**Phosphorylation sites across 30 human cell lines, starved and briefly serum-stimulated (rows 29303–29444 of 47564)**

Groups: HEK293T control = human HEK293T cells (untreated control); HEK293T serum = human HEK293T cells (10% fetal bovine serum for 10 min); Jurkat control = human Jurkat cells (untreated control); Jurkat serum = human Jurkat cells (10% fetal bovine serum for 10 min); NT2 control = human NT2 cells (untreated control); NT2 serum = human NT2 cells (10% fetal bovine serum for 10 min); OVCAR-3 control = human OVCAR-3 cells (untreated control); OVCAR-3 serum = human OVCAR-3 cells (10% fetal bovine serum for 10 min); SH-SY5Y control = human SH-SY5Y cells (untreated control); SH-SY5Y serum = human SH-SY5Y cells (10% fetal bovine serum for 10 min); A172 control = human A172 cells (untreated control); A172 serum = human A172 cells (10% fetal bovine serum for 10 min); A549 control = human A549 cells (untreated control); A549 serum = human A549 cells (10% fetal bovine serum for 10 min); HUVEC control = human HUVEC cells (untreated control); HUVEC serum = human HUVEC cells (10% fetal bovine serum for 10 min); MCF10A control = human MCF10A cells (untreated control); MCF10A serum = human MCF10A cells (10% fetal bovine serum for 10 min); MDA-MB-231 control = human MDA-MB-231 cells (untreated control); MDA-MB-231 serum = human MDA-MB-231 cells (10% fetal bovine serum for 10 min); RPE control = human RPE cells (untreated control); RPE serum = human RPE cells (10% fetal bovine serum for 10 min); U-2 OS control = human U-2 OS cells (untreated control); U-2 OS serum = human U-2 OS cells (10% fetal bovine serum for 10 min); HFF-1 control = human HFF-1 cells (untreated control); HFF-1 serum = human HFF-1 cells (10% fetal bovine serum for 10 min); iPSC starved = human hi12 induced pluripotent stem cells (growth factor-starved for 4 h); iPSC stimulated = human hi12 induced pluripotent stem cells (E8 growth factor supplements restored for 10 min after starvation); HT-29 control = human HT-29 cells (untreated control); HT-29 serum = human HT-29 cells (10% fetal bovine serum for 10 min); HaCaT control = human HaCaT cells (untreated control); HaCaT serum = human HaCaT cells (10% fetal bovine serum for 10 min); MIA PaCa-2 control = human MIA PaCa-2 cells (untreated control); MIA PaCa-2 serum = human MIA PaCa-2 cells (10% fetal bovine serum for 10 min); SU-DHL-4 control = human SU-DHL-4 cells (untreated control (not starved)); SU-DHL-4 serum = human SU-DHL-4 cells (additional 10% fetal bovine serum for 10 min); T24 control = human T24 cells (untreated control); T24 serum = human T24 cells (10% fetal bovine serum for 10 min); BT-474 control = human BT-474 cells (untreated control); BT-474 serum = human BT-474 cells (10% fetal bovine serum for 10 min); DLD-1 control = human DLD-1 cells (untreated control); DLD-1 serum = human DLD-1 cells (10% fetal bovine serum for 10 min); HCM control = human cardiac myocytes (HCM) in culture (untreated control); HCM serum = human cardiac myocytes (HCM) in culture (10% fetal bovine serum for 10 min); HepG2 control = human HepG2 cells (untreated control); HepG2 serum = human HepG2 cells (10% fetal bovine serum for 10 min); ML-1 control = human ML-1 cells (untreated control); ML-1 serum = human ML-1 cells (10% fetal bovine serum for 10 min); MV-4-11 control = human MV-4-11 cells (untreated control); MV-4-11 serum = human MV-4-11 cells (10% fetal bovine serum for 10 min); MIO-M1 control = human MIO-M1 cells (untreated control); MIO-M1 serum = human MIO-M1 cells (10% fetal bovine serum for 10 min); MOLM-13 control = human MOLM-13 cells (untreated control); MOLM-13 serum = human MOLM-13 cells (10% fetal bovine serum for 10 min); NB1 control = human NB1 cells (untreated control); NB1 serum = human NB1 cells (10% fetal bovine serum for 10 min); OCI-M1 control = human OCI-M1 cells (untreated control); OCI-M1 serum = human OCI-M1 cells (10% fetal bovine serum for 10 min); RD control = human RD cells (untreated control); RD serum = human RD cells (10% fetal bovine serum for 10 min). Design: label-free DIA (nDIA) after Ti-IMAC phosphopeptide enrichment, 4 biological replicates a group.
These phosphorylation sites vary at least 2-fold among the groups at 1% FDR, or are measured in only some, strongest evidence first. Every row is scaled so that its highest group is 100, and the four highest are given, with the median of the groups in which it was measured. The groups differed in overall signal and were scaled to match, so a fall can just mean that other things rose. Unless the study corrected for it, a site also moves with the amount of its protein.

gene_name,residue,accession,name,levels
GTSE1,S345,Q9NYZ3,G2 and S phase-expressed protein 1,"Jurkat serum (100), Jurkat control (94), T24 control (83), OCI-M1 control (57), median of 34 (24)"
AKAP12,S1256,Q02952,A-kinase anchor protein 12,"HCM control (100), HCM serum (78), NB1 serum (55), NB1 control (51), median of 8 (23)"
NCOR1,S1472,O75376,Nuclear receptor corepressor 1,"SU-DHL-4 control (100), HFF-1 serum (99), MV-4-11 serum (95), SU-DHL-4 serum (94), median of 60 (58)"
ARHGAP11A,S559,Q6P4F7,Rho GTPase-activating protein 11A,"Jurkat control (100), Jurkat serum (89), MOLM-13 serum (44), MOLM-13 control (23), median of 8 (10)"
GOLGB1,S6,Q14789,Golgin subfamily B member 1,"RPE serum (100), OVCAR-3 serum (43), HEK293T serum (40), MIO-M1 serum (35), median of 24 (9)"
NFKBIL1,S5,Q9UBC1,NF-kappa-B inhibitor-like protein 1,"HepG2 control (100), HepG2 serum (86), HaCaT control (62), HT-29 serum (57), median of 10 (51)"
SPAG5,S39,Q96R06,Sperm-associated antigen 5,"OVCAR-3 control (100), BT-474 serum (66), HaCaT serum (54), HaCaT control (48), median of 20 (20)"
PLEKHG2,S473,Q9H7P9,Pleckstrin homology domain-containing family G member 2,"MIA PaCa-2 control (100), MIA PaCa-2 serum (78), MDA-MB-231 control (73), HFF-1 serum (66), median of 14 (26)"
MIB1,S805,Q86YT6,E3 ubiquitin-protein ligase MIB1,"RD serum (100), MDA-MB-231 control (73), RD control (68), MIO-M1 control (65), median of 24 (24)"
AHNAK2,S2610,Q8IVF2,Protein AHNAK2,"HCM control (100), HCM serum (82), MCF10A serum (74), A172 serum (66), median of 14 (31)"
NAV2,S1799,Q8IVL1,Neuron navigator 2,"NT2 control (100), MCF10A serum (82), NT2 serum (73), HepG2 serum (53), median of 20 (21)"
GSDMD,S185,P57764,Gasdermin-D,"OVCAR-3 control (100), OVCAR-3 serum (87), HT-29 serum (47), HUVEC control (45), median of 40 (19)"
EEPD1,S204,Q7L9B9,Endonuclease/exonuclease/phosphatase family domain-containing protein 1,"SU-DHL-4 control (100), SU-DHL-4 serum (93), MV-4-11 control (8), HT-29 serum (6), median of 6 (6)"
KIF16B,T577,Q96L93,Kinesin-like protein KIF16B,"HEK293T control (100), T24 control (95), HEK293T serum (2), T24 serum (<1)"
OSBPL3,S425,Q9H4L5,Oxysterol-binding protein-related protein 3,"MIA PaCa-2 control (100), T24 serum (96), MIA PaCa-2 serum (63), HaCaT serum (54), median of 18 (9)"
EFNB1,S283,P98172,Ephrin-B1,"HCM control (100), HCM serum (73), HEK293T serum (15), HEK293T control (14), median of 6 (14)"
HNRNPLL,S35,Q8WVV9,Heterogeneous nuclear ribonucleoprotein L-like,"U-2 OS serum (100), A172 serum (90), Jurkat serum (86), U-2 OS control (82), median of 50 (35)"
SCRIB,S1353,Q14160,Protein scribble homolog,"RPE control (100), HCM control (94), ML-1 control (87), HEK293T control (78), median of 14 (24)"
MBD1,S297,Q9UIS9,Methyl-CpG-binding domain protein 1,"SU-DHL-4 control (100), MCF10A control (92), SU-DHL-4 serum (92), HaCaT control (78), median of 60 (48)"
EDAR,S297,Q9UNE0,Tumor necrosis factor receptor superfamily member EDAR,"HaCaT control (100), HaCaT serum (74), DLD-1 control (2), DLD-1 serum (1)"
ITSN1,S313,Q15811,Intersectin-1,"MCF10A control (100), Jurkat serum (67), OVCAR-3 serum (21), Jurkat control (1), median of 6 (1)"
TASOR,S927,Q9UK61,Protein TASOR,"SU-DHL-4 control (100), SU-DHL-4 serum (92), HT-29 serum (86), HEK293T control (86), median of 60 (60)"
STON2,S281,Q8WXE9,Stonin-2,"ML-1 serum (100), OVCAR-3 control (94), ML-1 control (77), OVCAR-3 serum (62), median of 28 (12)"
DPYSL3,T524,Q14195,Dihydropyrimidinase-related protein 3,"HUVEC serum (100), HUVEC control (80), SH-SY5Y control (78), NT2 serum (43), median of 8 (22)"
FGD1,S149,P98174,"FYVE, RhoGEF and PH domain-containing protein 1","MIO-M1 control (100), NB1 control (97), NT2 control (88), HEK293T control (84), median of 38 (20)"
MLLT6,S191,P55198,Protein AF-17,"HT-29 serum (100), OCI-M1 control (52), OCI-M1 serum (36), HT-29 control (33), median of 6 (33)"
PRUNE2,T889,Q8WUY3,Protein prune homolog 2,"HCM serum (100), HCM control (46), MIO-M1 serum (11), RPE serum (10), median of 6 (10)"
CAST,S411,P20810,Calpastatin,"MIO-M1 serum (100), MIO-M1 control (32), HFF-1 serum (30), RD serum (17), median of 10 (10)"
LAD1,S468,O00515,Ladinin-1,"OVCAR-3 serum (100), OVCAR-3 control (64), HaCaT serum (60), MCF10A serum (52), median of 14 (29)"
RUSF1,S462,Q96GQ5,RUS family member 1,"OCI-M1 control (100), Jurkat control (62), OCI-M1 serum (40), Jurkat serum (35), median of 16 (11)"
CNR2,S352,P34972,Cannabinoid receptor 2,"SU-DHL-4 serum (100), SU-DHL-4 control (79), Jurkat serum (<1), Jurkat control (<1)"
UNC5C,T489,O95185,Netrin receptor UNC5C,"NB1 control (100), NB1 serum (49), SH-SY5Y control (17), A172 serum (16), median of 6 (16)"
THRAP3,S55,Q9Y2W1,Thyroid hormone receptor-associated protein 3,"SU-DHL-4 control (100), MIA PaCa-2 serum (62), HaCaT serum (54), HaCaT control (48), median of 10 (14)"
AHNAK2,S5435,Q8IVF2,Protein AHNAK2,"HCM control (100), HUVEC serum (41), HUVEC control (41), MIO-M1 control (41), median of 16 (21)"
EDC4,S33,Q6P2E9,Enhancer of mRNA-decapping protein 4,"HepG2 control (100), MIO-M1 control (92), HaCaT control (77), HepG2 serum (76), median of 26 (18)"
VPS13D,S1724,Q5THJ4,Intermembrane lipid transfer protein VPS13D,"MIA PaCa-2 serum (100), ML-1 serum (74), MIA PaCa-2 control (73), MCF10A control (71), median of 60 (26)"
ZC3H18,S534,Q86VM9,Zinc finger CCCH domain-containing protein 18,"HepG2 serum (100), HepG2 control (95), MIA PaCa-2 serum (69), MIO-M1 serum (66), median of 60 (47)"
ZNF281,T801,Q9Y2X9,Zinc finger protein 281,"Jurkat control (100), Jurkat serum (86), T24 control (15), T24 serum (1)"
VASH2,S38,Q86V25,Tubulinyl-Tyr carboxypeptidase 2,"iPSC starved (100), iPSC stimulated (98), RD serum (49), RD control (37), median of 10 (15)"
CERT1,S144,Q9Y5P4,Ceramide transfer protein,"MV-4-11 serum (100), SU-DHL-4 control (97), Jurkat control (72), MV-4-11 control (70), median of 16 (31)"
BIRC2,Y153,Q13490,Baculoviral IAP repeat-containing protein 2,"HepG2 serum (100), MIA PaCa-2 serum (62), MIA PaCa-2 control (43), HepG2 control (39), median of 10 (20)"
ZKSCAN2,S591,Q63HK3,Zinc finger protein with KRAB and SCAN domains 2,"SH-SY5Y serum (100), SH-SY5Y control (88), NT2 control (67), RD control (56), median of 20 (44)"
MTUS1,S1241,Q9ULD2,Microtubule-associated tumor suppressor 1,"A549 control (100), A549 serum (93), OVCAR-3 control (24), DLD-1 control (20), median of 8 (19)"
SHROOM3,T1352,Q8TF72,Protein Shroom3,"DLD-1 serum (100), ML-1 serum (55), DLD-1 control (26), OVCAR-3 serum (15), median of 8 (9)"
DDX18,T360,Q9NVP1,ATP-dependent RNA helicase DDX18,"MOLM-13 serum (100), MOLM-13 control (59), SU-DHL-4 serum (7), SU-DHL-4 control (<1)"
PKP2,S297,Q99959,Plakophilin-2,"HaCaT serum (100), HaCaT control (57), MCF10A serum (55), DLD-1 control (37), median of 12 (24)"
DCLRE1B,S356,Q9H816,5' exonuclease Apollo,"U-2 OS control (100), U-2 OS serum (98), Jurkat serum (45), NT2 serum (22), median of 14 (6)"
TOR1AIP1,S179,Q5JTV8,Torsin-1A-interacting protein 1,"HFF-1 serum (100), MCF10A control (84), HUVEC serum (79), RPE control (76), median of 34 (36)"
EXPH5,S1851,Q8NEV8,Exophilin-5,"DLD-1 serum (100), DLD-1 control (71), MCF10A control (31), MCF10A serum (27), median of 16 (14)"
SRRM2,S1014,Q9UQ35,Serine/arginine repetitive matrix protein 2,"SU-DHL-4 control (100), NT2 control (96), Jurkat serum (95), HepG2 control (95), median of 60 (63)"
NPM1,S43,P06748,Nucleophosmin,"OCI-M1 serum (100), OCI-M1 control (94), DLD-1 serum (47), U-2 OS serum (46), median of 18 (10)"
MED13,T565,Q9UHV7,Mediator of RNA polymerase II transcription subunit 13,"HaCaT serum (100), SH-SY5Y serum (99), MCF10A serum (90), HaCaT control (89), median of 28 (37)"
PKP1,S118,Q13835,Plakophilin-1,"HaCaT serum (100), HaCaT control (76), BT-474 serum (2), BT-474 control (<1)"
ZNF608,S1098,Q9ULD9,Zinc finger protein 608,"SU-DHL-4 control (100), SU-DHL-4 serum (78), NT2 control (64), U-2 OS serum (49), median of 14 (34)"
S100A4,S44,P26447,Protein S100-A4,"HFF-1 control (100), HFF-1 serum (78), HT-29 serum (76), HT-29 control (74), median of 18 (41)"
TNFRSF10A,S424,O00220,Tumor necrosis factor receptor superfamily member 10A,"DLD-1 control (100), DLD-1 serum (95), HepG2 serum (86), HepG2 control (72), median of 18 (29)"
IRAG1,T341,Q9Y6F6,"Inositol 1,4,5-triphosphate receptor associated 1","HFF-1 control (100), HCM control (15), HCM serum (13), HFF-1 serum (2)"
PHLPP2,S1244,Q6ZVD8,PH domain leucine-rich repeat-containing protein phosphatase 2,"ML-1 control (100), ML-1 serum (60), HaCaT serum (36), HepG2 control (35), median of 18 (16)"
AHNAK,S572,Q09666,Neuroblast differentiation-associated protein AHNAK,"HFF-1 control (100), HFF-1 serum (86), HCM control (38), MDA-MB-231 control (4), median of 6 (4)"
ATXN2,S667,Q99700,Ataxin-2,"HUVEC control (100), HEK293T serum (94), HFF-1 control (89), HUVEC serum (89), median of 60 (56)"
KIF13A,S1679,Q9H1H9,Kinesin-like protein KIF13A,"OVCAR-3 control (100), OVCAR-3 serum (85), HEK293T control (20), ML-1 control (15), median of 10 (12)"
SLC1A4,S521,P43007,Neutral amino acid transporter A,"Jurkat control (100), Jurkat serum (57), SU-DHL-4 serum (15), MV-4-11 serum (14), median of 18 (6)"
UTP14A,S14,Q9BVJ6,U3 small nucleolar RNA-associated protein 14 homolog A,"iPSC starved (100), MOLM-13 control (60), OCI-M1 control (41), MOLM-13 serum (34), median of 14 (20)"
SPEG,S537,Q15772,Striated muscle preferentially expressed protein kinase,"RD control (100), RPE control (74), RD serum (66), HCM control (65), median of 14 (17)"
PHC1,S327,P78364,Polyhomeotic-like protein 1,"NT2 control (100), iPSC starved (67), NT2 serum (66), SU-DHL-4 control (47), median of 10 (35)"
SPEG,S2410,Q15772,Striated muscle preferentially expressed protein kinase,"MIO-M1 serum (100), A172 serum (85), RD control (78), RD serum (66), median of 20 (25)"
JPH3,S420,Q8WXH2,Junctophilin-3,"NT2 control (100), NT2 serum (82), U-2 OS control (80), U-2 OS serum (66), median of 14 (17)"
MAP1A,S2686,P78559,Microtubule-associated protein 1A,"MIO-M1 control (100), MIO-M1 serum (93), RD control (22), RD serum (21), median of 6 (21)"
SRRM2,S1320,Q9UQ35,Serine/arginine repetitive matrix protein 2,"MIA PaCa-2 serum (100), NT2 control (78), MCF10A control (77), MIA PaCa-2 control (75), median of 60 (49)"
NUP214,T1021,P35658,Nuclear pore complex protein Nup214,"T24 control (100), HepG2 serum (98), BT-474 serum (94), T24 serum (81), median of 24 (24)"
CDKN1B,T187,P46527,Cyclin-dependent kinase inhibitor 1B,"NB1 control (100), BT-474 control (64), T24 serum (60), SH-SY5Y control (57), median of 28 (25)"
BIN2,S263,Q9UBW5,Bridging integrator 2,"MOLM-13 serum (100), MV-4-11 serum (89), MV-4-11 control (88), OCI-M1 serum (68), median of 8 (58)"
ANXA6,S596,P08133,Annexin A6,"MV-4-11 control (100), MV-4-11 serum (63), Jurkat control (1), Jurkat serum (<1)"
RBBP6,S688,Q7Z6E9,E3 ubiquitin-protein ligase RBBP6,"SU-DHL-4 control (100), SU-DHL-4 serum (63), DLD-1 control (53), HaCaT serum (50), median of 42 (23)"
SOX9,S181,P48436,Transcription factor SOX-9,"MIO-M1 serum (100), MIO-M1 control (<1)"
CTTNBP2,S1524,Q8WZ74,Cortactin-binding protein 2,"OCI-M1 serum (100), OCI-M1 control (79), iPSC stimulated (58), iPSC starved (47), median of 10 (44)"
PLEKHF1,S205,Q96S99,Pleckstrin homology domain-containing family F member 1,"MIO-M1 control (100), MIO-M1 serum (95), OVCAR-3 control (47), OVCAR-3 serum (40), median of 10 (7)"
NOS3,S615,P29474,Nitric oxide synthase 3,"HUVEC control (100), HUVEC serum (87), HepG2 serum (5), HepG2 control (3)"
MTMR3,S888,Q13615,"Phosphatidylinositol-3,5-bisphosphate 3-phosphatase MTMR3","T24 control (100), ML-1 control (74), ML-1 serum (42), DLD-1 serum (35), median of 14 (26)"
PSMD1,T311 and/or S315,Q99460,26S proteasome non-ATPase regulatory subunit 1,"OVCAR-3 control (100), Jurkat serum (100), Jurkat control (99), SH-SY5Y serum (97), median of 60 (65)"
HACD1,S30,B0YJ81,Very-long-chain (3R)-3-hydroxyacyl-CoA dehydratase 1,"MOLM-13 control (100), HFF-1 serum (93), DLD-1 serum (77), MOLM-13 serum (76), median of 20 (24)"
MSX2,Y122,P35548,Homeobox protein MSX-2,"HaCaT control (100), HaCaT serum (87), MCF10A control (63), U-2 OS serum (49), median of 30 (14)"
ARHGEF5,S340,Q12774,Rho guanine nucleotide exchange factor 5,"OVCAR-3 serum (100), OVCAR-3 control (58), HaCaT serum (47), HaCaT control (33), median of 10 (6)"
C1orf226,S222,A1L170,Uncharacterized protein C1orf226,"MIA PaCa-2 serum (100), ML-1 control (72), ML-1 serum (64), MIA PaCa-2 control (58), median of 18 (32)"
RFX7,S446,Q2KHR2,DNA-binding protein RFX7,"Jurkat serum (100), HT-29 serum (88), HT-29 control (63), Jurkat control (62), median of 16 (36)"
SRRM2,S2581,Q9UQ35,Serine/arginine repetitive matrix protein 2,"SU-DHL-4 control (100), SU-DHL-4 serum (91), HT-29 serum (88), HT-29 control (86), median of 60 (59)"
TNS1,Y891,Q9HBL0,Tensin-1,"SH-SY5Y control (100), SH-SY5Y serum (54), OVCAR-3 serum (39), NT2 serum (38), median of 16 (10)"
CRIP2,Y198,P52943,Cysteine-rich protein 2,"OVCAR-3 serum (100), OVCAR-3 control (67), HUVEC control (56), HUVEC serum (47), median of 10 (5)"
REEP4,S150,Q9H6H4,Receptor expression-enhancing protein 4,"MCF10A serum (100), ML-1 control (81), ML-1 serum (63), HaCaT serum (51), median of 12 (11)"
TBC1D2B,S332,Q9UPU7,TBC1 domain family member 2B,"HFF-1 control (100), HCM control (50), HFF-1 serum (38), HCM serum (34), median of 12 (13)"
LIAT1,T439,Q6ZQX7,Protein LIAT1,"MV-4-11 control (100), MV-4-11 serum (84), ML-1 serum (72), NB1 serum (67), median of 12 (24)"
GTF3C1,S844,Q12789,General transcription factor 3C polypeptide 1,"DLD-1 serum (100), MV-4-11 control (54), A549 serum (51), SU-DHL-4 control (13), median of 8 (7)"
FAM111B,S288,Q6SJ93,Serine protease FAM111B,"U-2 OS serum (100), U-2 OS control (99), DLD-1 serum (49), iPSC stimulated (46), median of 22 (23)"
NCOR2,S939,Q9Y618,Nuclear receptor corepressor 2,"A549 control (100), A549 serum (96), RPE control (93), ML-1 control (92), median of 60 (43)"
DCUN1D4,S71,Q92564,DCN1-like protein 4,"HT-29 control (100), HT-29 serum (91), T24 control (75), T24 serum (57), median of 14 (34)"
MAP1B,S1387,P46821,Microtubule-associated protein 1B,"MDA-MB-231 serum (100), MDA-MB-231 control (67), BT-474 serum (50), BT-474 control (26), median of 12 (3)"
IRS2,Y978,Q9Y4H2,Insulin receptor substrate 2,"NB1 serum (100), NB1 control (94), HFF-1 control (49), HEK293T control (28), median of 28 (9)"
G3BP1,S232,Q13283,Ras GTPase-activating protein-binding protein 1,"HFF-1 control (100), A172 control (91), RPE control (89), MCF10A control (88), median of 60 (54)"
ARFGEF1,S410,Q9Y6D6,Brefeldin A-inhibited guanine nucleotide-exchange protein 1,"iPSC stimulated (100), iPSC starved (98), MOLM-13 serum (64), MOLM-13 control (37), median of 16 (13)"
MAP1B,T1181,P46821,Microtubule-associated protein 1B,"HUVEC control (100), HUVEC serum (62), NB1 control (41), iPSC starved (25), median of 12 (15)"
TRIM28,S594,Q13263,Transcription intermediary factor 1-beta,"OCI-M1 control (100), HepG2 control (93), OCI-M1 serum (92), MV-4-11 serum (87), median of 60 (26)"
TKT,S305,P29401,Transketolase,"HCM control (100), A549 serum (98), MCF10A serum (69), MCF10A control (63), median of 12 (31)"
PLEC,S4672,Q15149,Plectin,"HFF-1 control (100), HFF-1 serum (61), MCF10A control (13), HUVEC control (5), median of 6 (5)"
RIN2,S501,Q8WYP3,Ras and Rab interactor 2,"HUVEC serum (100), MDA-MB-231 serum (95), ML-1 serum (78), MCF10A serum (73), median of 20 (38)"
ACIN1,S895,Q9UKV3,Apoptotic chromatin condensation inducer in the nucleus,"A549 control (100), MCF10A serum (62), MDA-MB-231 serum (57), Jurkat control (52), median of 46 (20)"
SOX8,S188,P57073,Transcription factor SOX-8,"RD control (100), RD serum (73), NT2 serum (9), NB1 control (8), median of 10 (6)"
TCF19,T263,Q9Y242,Transcription factor 19,"T24 control (100), NB1 control (61), MIO-M1 control (57), NB1 serum (38), median of 24 (18)"
ITGB1BP1,S29,O14713,Integrin beta-1-binding protein 1,"HCM serum (100), MV-4-11 control (75), MV-4-11 serum (74), Jurkat serum (69), median of 18 (30)"
HTT,S1177,P42858,Huntingtin,"BT-474 serum (100), MOLM-13 serum (50), BT-474 control (41), SU-DHL-4 serum (32), median of 36 (8)"
ZNF609,S446,O15014,Zinc finger protein 609,"A549 serum (100), A549 control (66), A172 serum (61), SH-SY5Y control (60), median of 22 (20)"
SUDS3,S174,Q9H7L9,Sin3 histone deacetylase corepressor complex component SDS3,"HepG2 serum (100), HepG2 control (99), iPSC starved (80), iPSC stimulated (67), median of 14 (29)"
CRYBG1,S489,Q9Y4K1,Beta/gamma crystallin domain-containing protein 1,"HaCaT control (100), DLD-1 control (98), DLD-1 serum (75), MCF10A control (73), median of 20 (15)"
NOM1,S139,Q5C9Z4,Nucleolar MIF4G domain-containing protein 1,"MIA PaCa-2 control (100), MIA PaCa-2 serum (98), MCF10A control (77), T24 control (72), median of 60 (45)"
ATXN2L,S32,Q8WWM7,Ataxin-2-like protein,"HT-29 serum (100), HT-29 control (97), MCF10A control (91), SU-DHL-4 control (87), median of 60 (47)"
FIGNL1,S270,Q6PIW4,Fidgetin-like protein 1,"iPSC stimulated (100), SU-DHL-4 serum (53), iPSC starved (32), OVCAR-3 serum (25), median of 12 (10)"
MAPK7,S562,Q13164,Mitogen-activated protein kinase 7,"A549 serum (100), A549 control (33), RPE control (27), OVCAR-3 serum (22), median of 12 (5)"
TKFC,S350,Q3LXA3,Triokinase/FMN cyclase,"HepG2 control (100), MCF10A control (82), ML-1 serum (68), MCF10A serum (66), median of 18 (19)"
STIM1,S616,Q13586,Stromal interaction molecule 1,"MIO-M1 control (100), MIO-M1 serum (<1)"
LYN,S149,P07948,Tyrosine-protein kinase Lyn,"MOLM-13 serum (100), MOLM-13 control (56), SU-DHL-4 control (52), SU-DHL-4 serum (50), median of 8 (21)"
ZNF768,S104,Q9H5H4,Zinc finger protein 768,"MIA PaCa-2 control (100), MIA PaCa-2 serum (47), HEK293T control (38), NB1 serum (31), median of 12 (26)"
PPP4R3A,S777,Q6IN85,Serine/threonine-protein phosphatase 4 regulatory subunit 3A,"NT2 control (100), HEK293T serum (97), A549 control (72), SH-SY5Y control (72), median of 60 (27)"
NAA10,S182,P41227,N-alpha-acetyltransferase 10,"OVCAR-3 control (100), OVCAR-3 serum (92), A549 control (84), SH-SY5Y control (81), median of 60 (55)"
EIF2S2,T31,P20042,Eukaryotic translation initiation factor 2 subunit 2,"OVCAR-3 serum (100), iPSC stimulated (84), Jurkat serum (83), MDA-MB-231 control (78), median of 24 (25)"
SRCIN1,S616,Q9C0H9,SRC kinase signaling inhibitor 1,"BT-474 serum (100), BT-474 control (95), HepG2 control (25), HepG2 serum (20), median of 8 (15)"
MAP2,S1787,P11137,Microtubule-associated protein 2,"RD serum (100), RD control (80), NB1 serum (19), SH-SY5Y control (16), median of 16 (3)"
ZBTB3,S362,Q9H5J0,Zinc finger and BTB domain-containing protein 3,"iPSC stimulated (100), iPSC starved (20), U-2 OS serum (20), NT2 serum (8), median of 8 (7)"
AHCTF1,S506,Q8WYP5,Protein ELYS,"Jurkat serum (100), Jurkat control (56), SU-DHL-4 serum (2), SU-DHL-4 control (2), median of 6 (2)"
DMAP1,T409,Q9NPF5,DNA methyltransferase 1-associated protein 1,"HaCaT serum (100), A549 serum (90), NB1 serum (87), A549 control (86), median of 60 (54)"
FLVCR1,S56,Q9Y5Y0,Choline/ethanolamine transporter FLVCR1,"iPSC starved (100), iPSC stimulated (71), A549 control (11), A549 serum (10), median of 6 (10)"
POLQ,S2267,O75417,DNA polymerase theta,"MOLM-13 serum (100), NT2 control (85), MOLM-13 control (79), iPSC starved (46), median of 22 (27)"
SRRM2,Y996,Q9UQ35,Serine/arginine repetitive matrix protein 2,"OVCAR-3 control (100), NT2 control (90), OVCAR-3 serum (89), SU-DHL-4 serum (68), median of 12 (39)"
SPIRE2,T693,Q8WWL2,Protein spire homolog 2,"HT-29 control (100), HT-29 serum (91), NB1 serum (61), NB1 control (44), median of 10 (14)"
MYBL1,T555,P10243,Myb-related protein A,"MDA-MB-231 control (100), MIO-M1 control (39), NB1 control (35), MDA-MB-231 serum (31), median of 10 (15)"
IGSF9,S813,Q9P2J2,Protein turtle homolog A,"OVCAR-3 control (100), OVCAR-3 serum (70), SH-SY5Y control (30), NT2 control (18), median of 14 (10)"
FAM47C,S316,Q5HY64,Putative protein FAM47C,"iPSC stimulated (100), U-2 OS control (64), U-2 OS serum (9), iPSC starved (<1)"
SRRM2,S2102,Q9UQ35,Serine/arginine repetitive matrix protein 2,"HEK293T control (100), HEK293T serum (76), NT2 control (73), MIA PaCa-2 control (68), median of 60 (46)"
OBI1,S276,Q5W0B1,ORC ubiquitin ligase 1,"MOLM-13 control (100), Jurkat serum (96), MOLM-13 serum (87), Jurkat control (72), median of 14 (28)"
CEP350,S1133,Q5VT06,Centrosome-associated protein 350,"SU-DHL-4 serum (100), HaCaT control (89), MOLM-13 serum (85), SU-DHL-4 control (84), median of 40 (19)"
ABI1,S319,Q8IZP0,Abl interactor 1,"HCM serum (100), HCM control (73), ML-1 serum (30), MCF10A serum (25), median of 12 (10)"
ZFPM1,T653,Q8IX07,Zinc finger protein ZFPM1,"SU-DHL-4 serum (100), SU-DHL-4 control (91), SH-SY5Y control (82), HaCaT control (48), median of 14 (13)"
GJA1,S251,P17302,Gap junction alpha-1 protein,"HCM serum (100), iPSC stimulated (99), iPSC starved (85), HCM control (54), median of 10 (26)"
MYO1C,S864,O00159,Unconventional myosin-Ic,"HFF-1 control (100), T24 serum (69), HFF-1 serum (63), T24 control (61), median of 32 (24)"